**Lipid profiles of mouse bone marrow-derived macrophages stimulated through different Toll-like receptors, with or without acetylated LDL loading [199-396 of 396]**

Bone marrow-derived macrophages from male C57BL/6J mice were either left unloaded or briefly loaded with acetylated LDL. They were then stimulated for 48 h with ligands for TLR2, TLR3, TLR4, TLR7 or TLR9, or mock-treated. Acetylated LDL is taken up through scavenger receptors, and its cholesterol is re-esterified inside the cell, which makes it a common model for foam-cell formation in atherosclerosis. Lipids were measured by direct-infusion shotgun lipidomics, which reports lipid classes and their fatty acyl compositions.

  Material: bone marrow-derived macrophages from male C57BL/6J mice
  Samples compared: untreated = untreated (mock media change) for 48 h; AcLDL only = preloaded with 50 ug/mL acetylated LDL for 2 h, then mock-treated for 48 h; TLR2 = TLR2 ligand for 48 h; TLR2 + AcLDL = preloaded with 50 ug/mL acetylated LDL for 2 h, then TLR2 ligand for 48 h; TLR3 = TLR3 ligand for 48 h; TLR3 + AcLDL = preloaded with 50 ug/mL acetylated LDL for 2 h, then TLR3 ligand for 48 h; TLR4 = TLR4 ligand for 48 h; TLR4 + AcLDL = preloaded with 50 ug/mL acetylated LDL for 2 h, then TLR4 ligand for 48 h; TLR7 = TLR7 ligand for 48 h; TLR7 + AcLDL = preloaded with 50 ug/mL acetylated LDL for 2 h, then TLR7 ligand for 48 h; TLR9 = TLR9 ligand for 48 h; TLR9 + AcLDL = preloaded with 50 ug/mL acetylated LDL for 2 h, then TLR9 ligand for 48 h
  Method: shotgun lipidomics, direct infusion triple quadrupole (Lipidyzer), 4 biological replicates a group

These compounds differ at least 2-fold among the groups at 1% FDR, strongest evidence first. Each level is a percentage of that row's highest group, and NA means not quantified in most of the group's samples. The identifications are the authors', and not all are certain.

molecule	untreated	AcLDL only	TLR2	TLR2 + AcLDL	TLR3	TLR3 + AcLDL	TLR4	TLR4 + AcLDL	TLR7	TLR7 + AcLDL	TLR9	TLR9 + AcLDL
PE P-18:0/16:1	13	7	38	8	10	9	16	6	100	12	97	11
PE O-16:0/18:1	13	9	47	9	9	8	18	6	100	13	96	12
TG 12:0_36:2	4	7	16	9	10	28	25	100	18	50	20	16
TG 22:5_38:5	7	27	6	38	46	100	49	98	10	96	8	31
PE P-16:0/16:0	30	33	60	28	8	9	11	7	64	33	100	41
PE O-18:0/18:2	7	34	15	65	10	55	18	47	24	94	24	100
PC 18:0/18:2	7	52	9	68	15	68	20	59	9	100	9	86
PC 18:1/16:1	15	7	54	12	18	12	28	8	92	21	100	21
PC 14:0/16:1	12	7	52	14	15	11	25	8	95	21	100	24
PC 18:1/18:2	7	54	12	80	13	77	14	39	10	88	11	100
PC 18:0/16:1	17	8	51	12	29	15	42	8	100	14	97	14
PC 14:0/14:0	8	11	50	20	16	11	26	8	82	26	100	42
PE P-18:1/18:1	25	13	60	15	17	13	27	8	98	22	100	21
HexCer with a 26:1 acyl chain	11	10	36	17	13	12	15	6	59	22	100	28
HexCer with a 22:1 acyl chain	17	7	48	10	20	9	16	9	55	18	100	17
PE P-18:1/18:2	11	37	25	61	8	33	17	27	53	87	52	100
PE P-16:0/18:2	13	26	35	46	8	18	22	26	89	84	82	100
PE 18:1/14:1	16	8	52	9	11	10	24	8	94	14	100	14
PE P-16:0/18:1	18	12	50	12	13	12	23	9	100	18	97	15
PE 18:1/18:1	19	9	73	12	12	11	27	9	81	23	100	22
PE O-16:0/20:1	19	9	59	9	16	10	31	10	100	12	95	10
PE P-18:0/16:0	38	42	63	36	18	14	19	9	83	38	100	47
PE 16:0/20:2	10	38	27	67	8	27	15	23	30	85	35	100
DG 18:1_18:2	6	49	11	57	13	55	20	80	17	79	19	100
PE 18:2/22:4	7	73	8	98	13	86	10	23	8	96	8	100
TG 17:0_30:0	8	20	13	29	39	55	100	70	22	55	22	32
SM 18:1;O2/14:0	10	75	20	85	12	92	15	42	23	100	25	92
PE O-16:0/18:2	11	26	30	49	8	23	19	22	74	74	68	100
LPE 18:1	31	12	74	15	21	13	58	11	80	18	100	21
PE P-16:0/18:0	19	14	54	14	16	14	27	11	99	19	100	16
PE 18:0/16:1	11	10	51	13	16	16	28	13	100	24	96	19
PE P-18:1/16:0	50	44	88	42	19	17	17	11	66	50	100	59
HexCer 18:1;O2/16:0	10	13	38	22	17	17	22	14	62	41	100	42
PC 16:0/16:1	16	11	47	16	18	17	29	12	96	22	100	23
PC 14:0/18:1	14	14	56	23	42	22	47	11	96	31	100	40
PE P-18:1/20:1	40	15	84	17	30	16	44	11	96	22	100	20
TG 14:1_36:1	11	13	18	16	47	36	69	100	25	60	21	18
PE O-18:0/16:1	11	9	44	10	14	14	22	10	95	20	100	17
LPE 16:1	26	12	52	10	15	10	31	10	83	12	100	12
LPE 16:0	22	22	53	24	13	15	31	16	76	33	100	35
PE P-16:1/18:1	17	15	51	17	16	16	26	12	100	24	98	25
PE P-16:0/20:1	32	17	72	17	28	19	43	12	98	25	100	20
LPC 18:2	16	89	14	83	24	100	24	45	8	67	11	85
HexCer with a 24:1 acyl chain	17	13	42	21	33	16	27	15	66	47	100	46
PC 18:1/20:1	28	13	75	17	75	21	81	13	94	17	100	21
PE 18:1/20:1	27	13	85	15	27	15	47	13	89	30	100	27
PE 18:2/20:4	12	44	13	58	13	38	11	30	12	91	13	100
DG 18:1_18:1	13	10	42	13	28	12	62	13	87	15	100	23
PE 16:0/18:1	15	19	59	26	16	20	28	15	86	40	100	39
PC 18:1/18:1	41	18	77	27	67	30	72	14	99	31	100	34
PC 16:0/20:4	22	72	19	88	46	100	33	38	15	64	18	63
PE P-18:0/18:1	26	18	56	19	26	19	44	14	100	28	97	23
Cer 18:1;O2/22:1	28	13	51	14	62	17	75	33	61	26	100	19
PC 18:0/20:4	46	86	22	96	88	100	71	64	16	93	18	70
PE 14:0/18:1	11	15	55	14	19	11	22	10	99	25	100	23
PC 16:0/20:2	14	50	25	71	26	63	29	36	23	100	27	96
PE 18:1/20:2	24	26	52	52	12	23	28	18	45	85	58	100
TG 12:0_36:1	11	11	27	14	46	40	80	100	31	45	31	21
DG 18:0_18:2	9	69	15	73	19	66	24	51	25	62	23	100
DG 14:0_16:0	7	17	38	26	27	25	52	25	100	34	100	45
PE P-16:0/22:1	50	20	83	21	39	27	50	16	82	30	100	24
DG 16:0_16:1	9	12	32	16	17	17	40	27	83	27	100	35
DG 16:1_18:1	8	10	32	11	18	14	48	20	85	17	100	21
PE P-18:1/20:2	43	22	73	45	26	20	43	14	94	56	100	66
HexCer with a 24:0 acyl chain	19	20	46	29	31	23	31	15	68	48	100	45
PE 18:2/20:3	10	25	16	41	7	29	8	19	13	72	16	100
HexCer 18:1;O2/18:0	31	17	55	20	33	20	33	16	67	26	100	24
PE 18:2/16:1	15	22	45	44	16	27	25	29	75	82	83	100
HexCer with a 22:0 acyl chain	27	20	61	25	43	24	33	15	64	33	100	30
PC 18:0/18:1	36	19	68	25	72	27	100	20	98	35	91	31
PE P-18:0/18:0	25	17	63	19	29	23	49	20	94	31	100	23
HexCer 18:1;O2/20:0	32	20	65	23	39	22	34	15	65	27	100	26
PC 16:0/16:0	26	74	25	79	19	49	18	49	33	100	35	99
LPC 18:1	65	34	71	32	77	33	100	16	60	25	64	29
Cer 18:1;O2/24:1	30	18	36	20	89	31	100	49	61	57	66	38
PC 16:0/22:4	19	41	20	56	72	100	37	22	16	44	20	49
Hex2Cer 16:0	18	17	31	24	42	31	38	12	25	17	100	27
LPE 18:2	16	42	41	63	16	40	33	38	51	87	61	100
PE P-18:0/18:2	17	32	33	55	18	33	35	31	66	88	64	100
PC 15:0/16:1	16	13	57	22	22	20	45	15	81	37	100	37
PE 16:0/16:0	20	61	50	72	22	34	23	22	78	92	96	100
Cer 18:1;O2/26:1	14	17	40	22	37	21	57	20	60	28	100	31
PE 16:0/20:4	16	45	48	74	17	55	32	34	58	97	72	100
DG 14:0_18:1	10	28	37	32	47	31	88	36	85	45	100	68
Cer 18:1;O2/22:0	35	20	52	23	83	32	100	43	65	38	96	26
PC 16:0/20:1	25	23	60	37	84	40	78	19	97	33	100	41
PC 18:0/14:0	23	32	62	46	64	35	53	15	76	43	100	59
PC 14:0/20:4	23	55	22	74	76	100	41	38	20	75	21	65
Cer 18:1;O2/16:0	19	19	31	22	41	33	100	49	47	51	63	36
Cer 18:1;O2/18:0	29	21	38	19	58	29	100	53	49	32	70	19
PE P-16:0/20:2	41	30	72	44	28	25	40	20	100	56	100	56
DG 18:0_18:1	15	22	45	20	50	20	89	16	100	19	100	29
PE 16:0/20:1	25	23	81	32	33	24	56	19	99	41	100	40
DG 16:0_18:1	13	25	40	30	42	29	78	33	92	33	100	47
PE P-18:0/20:1	50	25	78	25	58	31	90	19	100	34	96	27
Cer 18:1;O2/24:0	27	22	42	25	65	43	100	41	71	48	89	37
PE 18:0/16:0	22	33	61	38	26	28	32	19	93	54	100	49
LPC 16:1	52	20	78	23	41	22	69	20	100	25	100	25
PC 16:0/14:0	21	41	58	58	28	37	31	24	83	67	100	86
PE O-18:0/16:0	37	59	53	52	22	25	25	23	97	62	100	66
PE O-16:0/20:2	30	24	62	44	21	23	32	20	100	44	98	56
PE O-18:0/18:1	26	23	66	29	39	31	62	23	97	46	100	40
DG 16:0_16:0	12	24	44	30	35	31	57	34	97	32	100	39
PE P-16:0/22:2	70	33	94	48	41	30	52	19	84	54	100	59
PC 16:0/22:6	19	63	26	70	49	100	41	38	28	68	30	68
PE 16:0/22:4	17	52	41	72	32	100	34	26	48	68	54	72
FA 18:2	27	69	31	78	38	66	46	84	33	78	35	100
PC 18:1/20:4	48	72	33	97	87	100	54	42	24	75	27	71
Cer 18:1;O2/20:0	41	25	59	26	76	30	94	49	68	36	100	24
PC 16:0/18:1	25	30	58	40	53	43	64	26	96	55	100	53
PC 17:0/18:1	31	23	65	42	79	47	100	27	75	53	79	51
PE 17:0/20:4	18	59	46	75	36	75	46	56	41	93	44	100
PC 15:0/18:1	32	35	83	61	94	67	100	25	87	66	100	81
PE 16:0/14:0	22	100	49	76	18	27	19	34	69	97	79	82
PC 18:0/22:4	36	47	26	53	100	68	86	47	20	72	26	54
PC 16:0/18:3	19	47	49	72	25	85	38	55	47	100	64	87
PE 16:0/22:6	21	62	38	73	32	100	42	22	47	49	55	73
DG 18:1_22:6	14	25	13	37	63	48	100	50	17	47	16	38
Cer 18:0;O2/24:1	38	24	51	35	94	33	100	58	66	48	77	49
PE 18:1/20:4	33	41	87	60	27	48	42	42	74	99	97	100
SM 18:1;O2/20:1	33	63	48	73	31	88	33	53	38	98	45	100
PE 18:0/22:4	23	54	31	72	65	100	59	46	36	80	37	69
Cer 18:0;O2/16:0	22	24	32	35	46	42	100	49	60	53	72	41
DG 16:0_22:6	21	52	21	70	75	93	100	86	28	80	28	82
PC 18:0/20:3	61	46	45	61	94	61	100	47	27	91	29	66
FA 20:4	55	98	36	92	58	82	55	61	41	68	45	100
Cer 18:0;O2/24:0	33	27	52	32	77	48	100	45	74	45	94	42
SM 18:1;O2/20:0	33	72	49	81	32	89	36	51	48	94	53	100
PE P-18:0/20:2	58	35	73	57	52	35	82	27	100	72	93	70
PC 18:0/22:5	43	45	28	59	100	61	95	44	25	61	30	59
FA 22:6	80	99	39	100	94	90	73	56	43	79	42	88
PC 16:0/22:5	33	60	31	76	93	100	62	29	26	58	35	71
SM 18:1;O2/26:1	51	47	97	59	59	57	68	28	82	53	100	62
FA 20:5	36	100	37	99	59	89	56	93	46	82	51	93
PE P-18:0/22:1	70	31	97	29	88	39	90	29	93	44	100	31
PE 18:0/22:6	23	57	30	63	56	100	53	37	35	53	35	58
PE 17:0/18:1	28	27	87	40	44	41	67	32	85	49	100	53
DG 18:0_22:6	17	34	19	51	70	62	100	35	29	36	30	46
PE 18:0/18:1	35	38	75	43	60	48	78	37	95	67	100	53
LPE 20:3	74	34	100	54	55	30	88	37	79	54	87	56
PE 18:0/20:4	30	73	42	89	44	82	49	54	40	100	47	94
PE P-18:1/22:4	53	70	57	100	73	71	55	25	60	88	57	92
PE P-18:0/20:4	51	78	30	92	78	80	72	48	41	100	37	84
PC 18:1/22:4	38	42	34	61	100	84	57	27	26	49	31	60
PC 18:1/22:5	52	41	44	67	100	59	72	25	32	46	40	59
PC 18:0/22:6	35	70	35	75	78	89	100	70	31	80	32	64
PE O-16:0/22:4	44	83	56	100	62	86	47	29	67	82	62	84
PC 18:0/20:2	42	35	46	53	48	36	81	42	44	100	41	88
PC 18:1/20:2	38	45	58	81	52	55	65	30	41	100	49	100
PE 18:0/20:1	50	39	81	44	96	48	100	37	99	60	92	48
FA 22:4	77	100	39	95	89	81	66	60	41	58	44	78
PE P-18:0/22:6	35	47	29	51	100	86	70	32	46	55	35	55
SM 18:1;O2/18:1	33	55	41	55	38	100	43	49	38	59	46	60
LPE 18:0	49	55	50	44	50	35	100	35	63	49	64	38
FA 22:5	80	84	40	92	100	72	74	69	42	60	48	77
PE P-16:0/22:4	36	87	46	100	52	80	48	34	52	94	53	88
PE O-18:0/22:4	44	57	32	73	96	100	66	35	36	64	37	63
PC 18:1/20:3	72	43	59	65	100	71	83	35	33	83	40	74
FA 20:2	46	89	46	100	65	75	67	76	48	69	47	99
DG 18:1_20:2	27	32	60	41	44	35	57	30	99	35	100	83
PE 18:0/18:3	27	26	73	40	31	61	49	45	93	66	100	55
PC 16:0/20:3	44	59	50	89	77	96	78	44	37	100	44	94
PE 18:1/22:6	41	61	83	76	52	92	60	29	81	65	100	90
PE O-18:0/22:6	29	54	31	57	80	100	59	28	44	62	38	62
PC 16:0/18:0	36	72	50	88	63	77	62	67	69	100	74	85
PE 18:1/22:4	36	51	71	78	47	89	55	35	72	91	81	100
PE O-18:0/20:4	42	72	37	92	72	88	60	50	52	100	50	93
FA 18:3	44	62	46	74	63	70	63	100	54	78	55	79
PE P-16:0/20:4	43	76	35	85	49	62	47	38	51	100	46	83
PE P-18:0/22:4	50	81	41	96	100	98	82	41	45	87	42	81
PE O-18:0/20:2	35	39	54	70	47	37	54	43	59	100	65	96
SM 18:1;O2/26:0	51	49	89	61	70	67	82	35	92	62	100	68
PC 14:0/20:3	38	46	49	62	97	84	67	38	40	96	48	100
FA 14:1	51	50	51	61	81	64	78	100	63	76	64	61
PE 18:0/20:2	41	50	56	78	48	51	64	45	56	100	55	97
SM 18:1;O2/22:1	55	84	83	95	49	98	48	49	53	97	69	100
PE P-18:1/22:6	61	53	70	66	100	86	72	31	91	61	80	73
SM 18:1;O2/24:1	69	75	100	89	69	88	71	39	76	84	90	90
PE O-16:0/20:4	45	80	42	91	51	67	48	39	70	100	63	89
SM 18:1;O2/16:0	46	70	80	89	60	100	65	44	80	94	84	94
FA 20:3	75	88	50	96	90	89	82	83	59	77	64	100
PE P-16:0/22:6	39	64	41	66	84	100	60	35	66	70	53	73
PE 18:0/18:0	46	81	63	76	99	100	81	44	90	96	82	86
PC 18:0/18:0	41	52	61	59	75	53	100	49	77	73	77	65
FA 12:0	47	43	48	57	68	54	76	100	60	67	69	59
SM 18:1;O2/24:0	64	75	100	85	67	84	79	42	84	78	95	78
PE P-18:1/20:4	74	73	62	94	63	66	62	36	73	100	71	91
PE O-16:0/22:6	41	62	48	62	78	100	68	36	83	74	70	81
LPC 18:0	62	100	52	70	58	57	93	51	50	66	59	49
PE P-18:0/22:2	78	44	86	59	75	50	100	40	75	60	77	65
PC 18:1/22:6	47	77	73	85	85	95	94	50	61	100	62	94
LPC 16:0	61	100	69	76	54	68	66	49	80	77	97	71
PE 18:0/17:0	42	49	81	55	63	60	82	57	99	66	100	74
SM 18:1;O2/18:0	75	66	92	73	80	100	73	45	68	70	80	70
PE 18:0/22:2	64	43	77	68	80	57	100	62	74	72	76	69
SM 18:1;O2/22:0	72	79	100	86	71	92	73	48	74	82	85	79
PC 16:0/20:5	40	58	75	76	62	100	86	71	59	100	74	80
PE 18:0/15:0	41	54	79	74	60	44	70	42	87	69	100	87